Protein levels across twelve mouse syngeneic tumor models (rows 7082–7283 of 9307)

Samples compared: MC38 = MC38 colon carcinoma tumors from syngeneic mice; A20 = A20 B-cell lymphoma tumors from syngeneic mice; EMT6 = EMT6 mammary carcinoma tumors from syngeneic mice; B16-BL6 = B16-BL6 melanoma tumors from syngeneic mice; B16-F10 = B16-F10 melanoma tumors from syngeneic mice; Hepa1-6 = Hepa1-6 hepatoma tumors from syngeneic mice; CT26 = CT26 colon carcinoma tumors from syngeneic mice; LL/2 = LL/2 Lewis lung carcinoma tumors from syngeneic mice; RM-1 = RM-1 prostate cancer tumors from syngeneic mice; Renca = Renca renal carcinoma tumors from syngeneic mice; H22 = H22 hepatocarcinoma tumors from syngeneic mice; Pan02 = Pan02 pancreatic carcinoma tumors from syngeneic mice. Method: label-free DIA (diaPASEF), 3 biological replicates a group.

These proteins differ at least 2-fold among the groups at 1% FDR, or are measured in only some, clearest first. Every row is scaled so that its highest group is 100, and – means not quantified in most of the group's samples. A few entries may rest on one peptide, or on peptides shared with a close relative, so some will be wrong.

gene	description	MC38	A20	EMT6	B16-BL6	B16-F10	Hepa1-6	CT26	LL/2	RM-1	Renca	H22	Pan02
Tmem154	Transmembrane protein 154	–	–	36	–	63	–	37	–	–	100	37	11
Topbp1	DNA topoisomerase 2-binding protein 1	85	95	50	60	73	55	66	100	68	40	74	38
Gpi	Glucose-6-phosphate isomerase	77	59	67	100	55	64	61	39	52	57	81	88
Cd80	T-lymphocyte activation antigen CD80	24	34	29	20	22	20	100	29	25	15	37	31
Cdk5	Cyclin-dependent kinase 5	46	46	100	57	54	80	75	83	72	79	60	92
Ptpn23	Tyrosine-protein phosphatase non-receptor type 23	79	43	67	100	75	89	64	82	79	99	74	89
Negr1	Neuronal growth regulator 1	100	16	–	56	–	–	–	–	–	–	–	9
Mmgt1	ER membrane protein complex subunit 5	48	45	26	51	100	25	52	32	35	46	51	27
Plp1	Myelin proteolipid protein	100	30	7	–	45	–	–	–	–	–	4	10
Atg5	Autophagy protein 5	58	47	51	79	61	79	56	62	43	100	52	53
Pign	GPI ethanolamine phosphate transferase 1	45	60	71	52	60	42	90	51	67	100	38	43
Ube2l3	Ubiquitin-conjugating enzyme E2 L3	77	69	65	59	30	67	44	67	66	100	50	78
Poldip2	Polymerase delta-interacting protein 2	68	70	48	73	100	59	54	67	78	52	45	51
Lmod1	Leiomodin-1	37	27	50	42	32	78	–	43	34	9	90	100
Dgcr8	Microprocessor complex subunit DGCR8	67	76	45	75	91	56	43	75	100	64	51	54
Vps29	Vacuolar protein sorting-associated protein 29	81	42	77	68	51	83	74	64	55	100	75	82
Mpp7	MAGUK p55 subfamily member 7	48	60	95	36	36	100	21	56	11	32	34	41
Impa1	Inositol monophosphatase 1	53	85	75	70	40	79	63	77	70	100	85	67
Copg2	Coatomer subunit gamma-2	55	79	78	99	100	80	49	67	50	89	60	70
Iws1	Protein IWS1 homolog	38	83	62	61	45	49	81	50	100	77	82	45
Trim12a	Tripartite motif-containing protein 12A	100	27	32	66	58	64	46	71	94	30	35	95
Mat2a	S-adenosylmethionine synthase isoform type-2	47	64	45	63	47	91	53	75	83	61	100	56
Reep2	Receptor expression-enhancing protein 2	–	38	–	–	7	–	–	55	37	100	–	–
Stx6	Syntaxin-6	58	45	63	85	100	49	64	81	83	77	57	76
Prpf40a	Pre-mRNA-processing factor 40 homolog A	49	88	54	61	84	58	64	67	100	44	55	50
Pmpca	Mitochondrial-processing peptidase subunit alpha	74	98	55	71	81	57	83	88	69	87	100	44
Kdm3b	Lysine-specific demethylase 3B	45	100	56	53	48	79	80	60	75	59	81	56
Eef1d	Elongation factor 1-delta	58	50	90	60	48	43	70	58	67	58	100	70
Jmjd1c	Probable JmjC domain-containing histone demethylation protein 2C	63	40	54	55	73	70	49	49	100	47	84	39
Mcrip1	Mapk-regulated corepressor-interacting protein 1	85	55	66	75	51	100	50	34	57	66	56	71
Zranb3	DNA annealing helicase and endonuclease ZRANB3	80	83	26	58	72	42	75	55	40	79	100	49
Wdr26	WD repeat-containing protein 26	68	46	95	73	71	100	90	84	99	86	64	85
Cdkn2a	Cyclin-dependent kinase inhibitor 2A	–	27	20	–	–	–	–	–	–	100	–	–
Usb1	U6 snRNA phosphodiesterase 1	50	53	58	25	22	43	41	42	48	82	100	29
Ercc6	DNA excision repair protein ERCC-6	37	100	29	49	45	37	37	30	38	43	35	29
Znf354b	Zinc finger protein 354B	56	66	24	90	100	42	32	39	42	18	–	80
Sap30bp	SAP30-binding protein	33	58	50	50	74	63	54	51	100	50	99	35
Uqcc6	Ubiquinol-cytochrome c reductase complex assembly factor 6	31	77	21	100	94	23	19	27	41	53	21	25
Ddx46	Probable ATP-dependent RNA helicase DDX46	49	100	59	46	53	68	60	69	75	44	74	52
Fv1	Friend virus susceptibility protein 1	100	23	–	21	59	43	38	46	57	28	41	27
Sgk3	Serine/threonine-protein kinase Sgk3	52	49	40	74	58	56	37	43	29	100	34	56
Rab9b	Ras-related protein Rab-9B	82	48	100	43	53	49	55	70	41	85	90	76
Vps16	Vacuolar protein sorting-associated protein 16 homolog	59	78	63	58	73	61	52	54	52	100	44	68
Sppl2a	Signal peptide peptidase-like 2A	46	100	73	45	67	35	51	62	38	64	41	45
Pabir1	P2R1A-PPP2R2A-interacting phosphatase regulator 1	26	33	35	100	69	34	37	23	64	47	50	49
Mastl	Serine/threonine-protein kinase greatwall	53	39	44	37	46	40	91	44	49	41	100	36
Pitpnb	Phosphatidylinositol transfer protein beta isoform	83	84	71	62	46	68	100	57	60	82	90	71
Hmgb1	High mobility group protein B1	31	51	61	49	36	100	71	57	45	57	59	51
Aph1b	Gamma-secretase subunit APH-1B	74	–	52	100	69	–	27	47	–	70	43	37
Hdgfl2	Hepatoma-derived growth factor-related protein 2	32	63	58	52	49	64	82	69	100	65	93	47
Slc30a6	Zinc transporter 6	58	66	42	60	100	41	60	54	61	39	38	44
Trip4	Activating signal cointegrator 1	72	70	80	41	47	64	74	55	100	94	68	68
Sfmbt2	Scm-like with four MBT domains protein 2	100	–	52	–	–	–	18	21	24	–	–	–
Bcl7a	B-cell CLL/lymphoma 7 protein family member A	–	91	–	74	100	–	–	–	–	18	–	–
Dnaaf9	Dynein axonemal assembly factor 9	63	27	64	41	42	60	87	99	100	39	84	66
Adamts2	A disintegrin and metalloproteinase with thrombospondin motifs 2	24	29	74	23	24	69	36	28	24	39	100	64
Mtatp6	ATP synthase F(0) complex subunit a	23	53	53	81	100	49	66	46	54	47	28	59
Slc9a1	Sodium/hydrogen exchanger 1	44	43	94	89	93	56	94	88	65	100	86	98
Nfkbil1	NF-kappa-B inhibitor-like protein 1	43	100	30	35	35	22	27	48	43	48	37	20
Luc7l3	Luc7-like protein 3	64	100	52	61	88	51	63	91	78	48	66	52
Gabpb1	GA-binding protein subunit beta-1	33	64	57	43	43	100	70	57	75	40	60	65
Slc35d1	Nucleotide sugar transporter SLC35D1	96	40	44	68	71	58	52	39	98	100	32	54
Npat	Protein NPAT	36	44	31	37	44	47	34	35	56	49	100	21
Gins3	DNA replication complex GINS protein PSF3	71	100	52	56	46	67	90	97	57	59	48	36
Dctn6	Dynactin subunit 6	70	41	79	62	42	74	66	56	55	77	100	78
Nemf	Ribosome quality control complex subunit NEMF	69	49	73	68	51	59	49	100	71	78	83	69
Pycr3	Pyrroline-5-carboxylate reductase 3	42	59	52	64	44	50	66	48	80	100	77	80
Gmppa	Mannose-1-phosphate guanylyltransferase regulatory subunit alpha	68	54	70	58	44	81	57	57	51	100	58	89
Arid1b	AT-rich interactive domain-containing protein 1B	44	65	73	59	63	84	80	73	100	80	50	90
Ogfr	Opioid growth factor receptor	44	46	66	58	53	41	57	55	100	83	48	49
Bbs1	BBSome complex member BBS1	100	24	32	28	53	–	13	21	23	–	16	48
Chmp1b2	Charged multivesicular body protein 1B2	34	53	67	100	70	31	56	64	35	50	45	31
Wrnip1	ATPase WRNIP1	57	97	60	43	70	95	77	82	100	72	82	50
Cdkn1b	Cyclin-dependent kinase inhibitor 1B	85	33	68	87	64	92	48	68	74	61	69	100
Ubp1	Upstream-binding protein 1	74	100	55	60	68	59	51	84	51	44	43	67
Rbm12b1	RNA-binding protein 12B-A	57	96	–	71	100	43	72	81	17	–	53	–
Mbtd1	MBT domain-containing protein 1	47	100	41	38	55	45	29	42	74	38	37	44
Tnpo1	Transportin-1	81	100	61	55	63	80	70	99	86	49	75	60
Pih1d1	PIH1 domain-containing protein 1	44	100	69	78	67	83	69	49	53	78	62	56
Firrm	FIGNL1-interacting regulator of recombination and mitosis	39	100	29	33	48	30	38	41	31	32	43	25
Epc2	Enhancer of polycomb homolog 2	50	100	49	37	60	48	77	58	93	42	37	54
Pfkfb1	6-phosphofructo-2-kinase/fructose-2,6-bisphosphatase 1	72	66	48	46	24	67	26	43	26	42	100	61
Klhl26	Kelch-like protein 26	48	47	100	33	49	59	59	69	54	32	39	80
Mapkapk2	MAP kinase-activated protein kinase 2	87	52	64	66	39	78	46	75	61	72	59	100
Commd5	COMM domain-containing protein 5	62	43	47	60	41	64	64	49	53	100	62	87
Slc11a1	Natural resistance-associated macrophage protein 1	75	33	49	28	–	21	53	100	26	26	40	53
Ndufv2	NADH dehydrogenase [ubiquinone] flavoprotein 2, mitochondrial	48	41	40	56	100	37	67	41	40	72	35	44
Msantd3	Myb/SANT-like DNA-binding domain-containing protein 3	29	–	17	22	36	100	24	58	62	15	–	25
Cog4	Conserved oligomeric Golgi complex subunit 4	75	64	92	49	47	100	67	64	60	92	69	90
Mtco2	Cytochrome c oxidase subunit 2	38	55	39	69	100	35	66	48	36	53	44	42
Padi1	Protein-arginine deiminase type-1	30	8	–	–	–	–	–	21	–	100	30	–
Syne1	Nesprin-1	71	40	90	84	75	41	100	51	80	57	60	70
Snrnp70	U1 small nuclear ribonucleoprotein 70 kDa	79	100	53	62	79	53	68	74	90	44	50	61
Slc35c2	Solute carrier family 35 member C2	65	43	46	62	100	20	45	31	38	37	52	46
Dcps	m7GpppX diphosphatase	52	100	38	44	38	71	60	69	52	83	74	66
Stt3a	Dolichyl-diphosphooligosaccharide--protein glycosyltransferase subunit STT3A	64	61	84	84	100	40	73	55	51	71	42	71
G3bp1	Ras GTPase-activating protein-binding protein 1	49	65	62	74	58	86	52	64	100	45	76	55
Paxx	Protein PAXX	26	51	33	31	35	54	100	36	28	77	43	82
Tsen54	tRNA-splicing endonuclease subunit Sen54	66	100	38	74	57	81	49	48	53	68	84	54
Akt1s1	Proline-rich AKT1 substrate 1	100	33	52	82	71	38	80	52	67	40	77	72
Ubqln4	Ubiquilin-4	40	95	52	59	62	90	68	90	100	80	81	58
Rbm12	RNA-binding protein 12	56	42	49	56	44	100	62	62	91	57	64	57
Ift27	Intraflagellar transport protein 27 homolog	57	29	74	63	45	42	51	55	78	100	53	87
Mb	Myoglobin	–	5	–	–	–	79	–	–	–	–	63	100
Kars1	Lysine--tRNA ligase	78	91	97	54	47	84	84	68	74	69	100	52
Jcad	Junctional cadherin 5-associated protein	56	30	74	72	70	85	87	67	86	90	100	42
Etfb	Electron transfer flavoprotein subunit beta	54	100	49	94	100	49	78	58	62	81	46	74
Ccnc	Cyclin-C	87	100	64	70	73	75	71	61	30	66	54	70
Rp2	Protein XRP2	78	70	58	48	40	58	71	55	35	55	49	100
Tubb5	Tubulin beta-5 chain	38	53	100	31	36	42	58	68	60	61	81	64
Ddx19a	ATP-dependent RNA helicase DDX19A	87	100	78	45	46	75	67	73	69	67	58	53
Anapc7	Anaphase-promoting complex subunit 7	79	78	42	64	56	75	61	58	67	57	100	48
Ell3	RNA polymerase II elongation factor ELL3	–	100	–	–	–	5	–	–	–	–	–	–
Madd	MAP kinase-activating death domain protein	51	100	59	39	52	76	49	76	60	50	77	54
Ctnnbl1	Beta-catenin-like protein 1	43	100	51	43	41	59	46	56	72	55	67	47
Tomm40l	Mitochondrial import receptor subunit TOM40B	66	56	37	47	100	93	91	80	60	82	36	75
Acvr2a	Activin receptor type-2A	22	31	–	43	100	45	32	28	39	19	–	5
Mrgpre	Mas-related G-protein coupled receptor member E	46	–	–	82	100	–	–	–	–	17	–	–
Zdhhc17	Palmitoyltransferase ZDHHC17	65	73	69	100	92	46	76	74	78	55	42	66
Mettl13	eEF1A lysine and N-terminal methyltransferase	47	98	49	76	65	100	74	78	60	73	87	59
Armc1	Armadillo repeat-containing protein 1	48	88	47	100	78	68	61	64	62	63	70	52
Camsap1	Calmodulin-regulated spectrin-associated protein 1	48	49	81	57	57	85	42	60	57	80	100	67
Tmem11	Transmembrane protein 11, mitochondrial	99	86	47	100	98	65	69	61	91	69	41	63
Prelid1	PRELI domain-containing protein 1, mitochondrial	79	33	55	99	100	41	86	91	53	41	53	43
Acot8	Acyl-coenzyme A thioesterase 8	47	75	49	45	85	44	68	53	49	100	85	39
Sf3b4	Splicing factor 3B subunit 4	55	100	61	47	71	44	57	65	100	49	57	52
Ndufs4	NADH dehydrogenase [ubiquinone] iron-sulfur protein 4, mitochondrial	52	48	41	57	100	35	65	41	38	77	36	48
Sumo3	Small ubiquitin-related modifier 3	38	62	53	47	33	100	75	56	58	84	58	97
Mcm4	DNA replication licensing factor MCM4	83	75	47	70	56	50	85	65	59	100	95	44
Pgam1	Phosphoglycerate mutase 1	67	47	100	72	37	58	52	47	43	58	54	54
Cep95	Centrosomal protein of 95 kDa	27	100	10	46	39	21	22	35	65	46	28	29
Sgsm3	Small G protein signaling modulator 3	60	26	49	46	44	100	41	64	41	96	62	68
Ccdc22	Coiled-coil domain-containing protein 22	85	55	54	76	48	81	75	66	69	100	74	99
Pdcl3	Phosducin-like protein 3	99	48	72	61	53	70	41	77	98	62	100	99
Ncoa7	Nuclear receptor coactivator 7	100	49	63	59	31	43	70	64	55	53	67	71
Cbx1	Chromobox protein homolog 1	52	59	45	37	66	100	35	52	58	43	49	62
Arf5	ADP-ribosylation factor 5	66	47	100	67	65	51	65	73	55	70	57	83
Mif	Macrophage migration inhibitory factor	68	96	100	72	46	53	41	62	60	81	51	37
Fkbp15	FK506-binding protein 15	74	75	69	48	67	90	73	69	57	89	100	89
Map7d3	MAP7 domain-containing protein 3	22	56	39	22	24	93	60	63	63	30	100	60
Chmp1a	Charged multivesicular body protein 1a	63	38	86	57	90	50	65	66	54	100	63	51
Dnajc2	DnaJ homolog subfamily C member 2	59	100	75	64	49	55	57	69	68	48	76	46
Pop7	Ribonuclease P protein subunit p20	55	100	33	31	40	74	56	55	73	75	82	53
Actn3	Alpha-actinin-3	18	5	18	9	7	21	20	15	32	17	22	100
mt-Nd2	NADH-ubiquinone oxidoreductase chain 2	54	51	42	45	100	26	52	42	24	64	29	38
Srrm1	Serine/arginine repetitive matrix protein 1	37	76	66	100	95	60	66	48	100	60	95	47
Scoc	Short coiled-coil protein	53	22	76	21	16	58	54	70	100	35	58	70
Arl2	ADP-ribosylation factor-like protein 2	63	49	66	83	64	65	53	76	45	89	60	100
Usp54	Ubiquitin carboxyl-terminal hydrolase 54	41	21	42	85	98	30	41	44	45	100	50	49
Slx1b	Structure-specific endonuclease subunit SLX1	13	100	–	–	16	15	–	23	50	32	39	60
Nab1	NGFI-A-binding protein 1	53	43	47	38	65	72	79	71	100	98	49	69
Atf7	Cyclic AMP-dependent transcription factor ATF-7	40	35	57	70	44	66	96	49	100	39	65	56
Nf2	Merlin	51	71	81	96	100	76	70	88	57	61	45	69
Cherp	Calcium homeostasis endoplasmic reticulum protein	44	87	46	68	100	58	60	66	81	50	52	43
Slc44a3	Choline transporter-like protein 3	26	48	41	59	36	100	48	44	21	38	58	29
Hba	Hemoglobin subunit alpha	22	33	70	74	100	48	42	40	25	61	36	32
Mrps18a	Large ribosomal subunit protein mL66	92	90	41	87	100	68	76	81	78	88	58	49
Apcdd1	Protein APCDD1	–	–	–	–	–	–	–	100	21	–	–	97
Wars2	Tryptophan--tRNA ligase, mitochondrial	66	50	50	60	90	71	74	87	100	60	43	54
Cct5	T-complex protein 1 subunit epsilon	52	70	73	49	46	58	53	46	52	48	100	48
Smc1a	Structural maintenance of chromosomes protein 1A	61	100	49	56	56	75	93	79	76	51	80	63
Ptov1	Prostate tumor-overexpressed gene 1 protein homolog	52	28	55	80	100	46	25	59	51	30	45	73
Mthfr	Methylenetetrahydrofolate reductase (NADPH)	40	46	100	82	40	40	72	40	66	75	60	61
Ube3c	Ubiquitin-protein ligase E3C	98	47	100	87	81	62	64	92	58	51	57	71
Katna1	Katanin p60 ATPase-containing subunit A1	47	100	58	43	47	53	52	41	66	47	66	45
Znf318	Zinc finger protein 318	44	40	53	71	100	36	52	62	89	65	68	47
Rfx1	MHC class II regulatory factor RFX1	76	77	73	45	45	100	94	82	90	60	78	83
Gabpb2	GA-binding protein subunit beta-2	52	100	46	45	41	70	93	66	78	90	78	47
Phka2	Phosphorylase b kinase regulatory subunit alpha, liver isoform	68	59	75	62	49	45	71	48	37	100	73	87
Matk	Megakaryocyte-associated tyrosine-protein kinase	30	28	14	27	35	35	11	29	100	19	31	51
Spint2	Kunitz-type protease inhibitor 2	37	73	55	43	49	96	34	27	35	54	100	67
Scaf8	SR-related and CTD-associated factor 8	66	79	55	60	66	87	67	71	100	52	43	56
Pitpnm2	Membrane-associated phosphatidylinositol transfer protein 2	32	40	42	50	66	55	42	70	52	100	13	52
Pik3c3	Phosphatidylinositol 3-kinase catalytic subunit type 3	59	100	61	54	48	45	47	66	46	71	58	61
Aldh1a2	Retinal dehydrogenase 2	32	29	55	47	26	100	68	42	57	84	93	76
Anapc2	Anaphase-promoting complex subunit 2	73	94	69	38	54	69	78	74	72	52	69	100
Efr3a	Protein EFR3 homolog A	100	89	75	84	98	58	96	78	51	80	42	85
Kctd21	BTB/POZ domain-containing protein KCTD21	55	16	37	–	–	100	37	43	47	79	15	66
Slco2b1	Solute carrier organic anion transporter family member 2B1	67	39	86	–	14	75	46	47	–	37	24	100
Ptma	Prothymosin alpha	38	73	52	67	25	35	47	100	76	63	26	84
Fam83g	Protein FAM83G	40	35	34	21	–	100	–	21	100	71	84	–
Yy1	Transcriptional repressor protein YY1	52	100	53	56	55	73	60	74	69	40	57	50
Rpap3	RNA polymerase II-associated protein 3	45	100	66	83	64	86	68	60	54	82	77	59
Acyp2	Acylphosphatase-2	42	23	83	85	34	100	97	43	33	40	61	63
Rab22a	Ras-related protein Rab-22A	62	45	71	50	58	64	100	89	82	65	45	55
Psd3	PH and SEC7 domain-containing protein 3	53	–	42	22	–	38	25	100	27	29	43	45
Rlig1	RNA ligase 1	100	67	43	79	43	55	64	63	46	92	85	43
Naa16	N-alpha-acetyltransferase 16, NatA auxiliary subunit	86	84	77	53	47	100	69	84	69	89	94	64
Txndc9	Thioredoxin domain-containing protein 9	81	74	58	57	41	95	49	53	74	63	100	77
Aspn	Asporin	29	32	73	80	82	29	33	20	25	34	78	100
Nap1l1	Nucleosome assembly protein 1-like 1	58	67	76	72	54	42	78	70	60	51	100	48
Eepd1	Endonuclease/exonuclease/phosphatase family domain-containing protein 1	73	31	49	–	28	86	53	100	41	84	34	92
Nr2c2	Nuclear receptor subfamily 2 group C member 2	41	78	50	67	68	81	100	62	74	45	69	56
Mdh1	Malate dehydrogenase, cytoplasmic	40	58	45	100	42	86	52	65	55	57	85	94
Lsm3	U6 snRNA-associated Sm-like protein LSm3	54	100	51	58	42	64	50	49	52	45	95	50
Vps39	Vam6/Vps39-like protein	54	88	66	66	87	69	48	55	59	100	51	63
Mtarc1	Mitochondrial amidoxime-reducing component 1	54	47	38	68	100	32	66	47	41	88	39	64
Znf263	Zinc finger protein 263	40	100	49	31	28	93	73	50	69	50	46	61
Rabl2	Rab-like protein 2A	57	47	96	67	81	39	66	64	100	98	46	96
Mknk1	MAP kinase-interacting serine/threonine-protein kinase 1	62	65	68	44	34	67	46	92	58	83	69	100
Ddx6	Probable ATP-dependent RNA helicase DDX6	72	80	63	57	54	100	58	49	81	50	64	69
Sod2	Superoxide dismutase [Mn], mitochondrial	72	70	56	45	45	47	77	69	41	100	100	43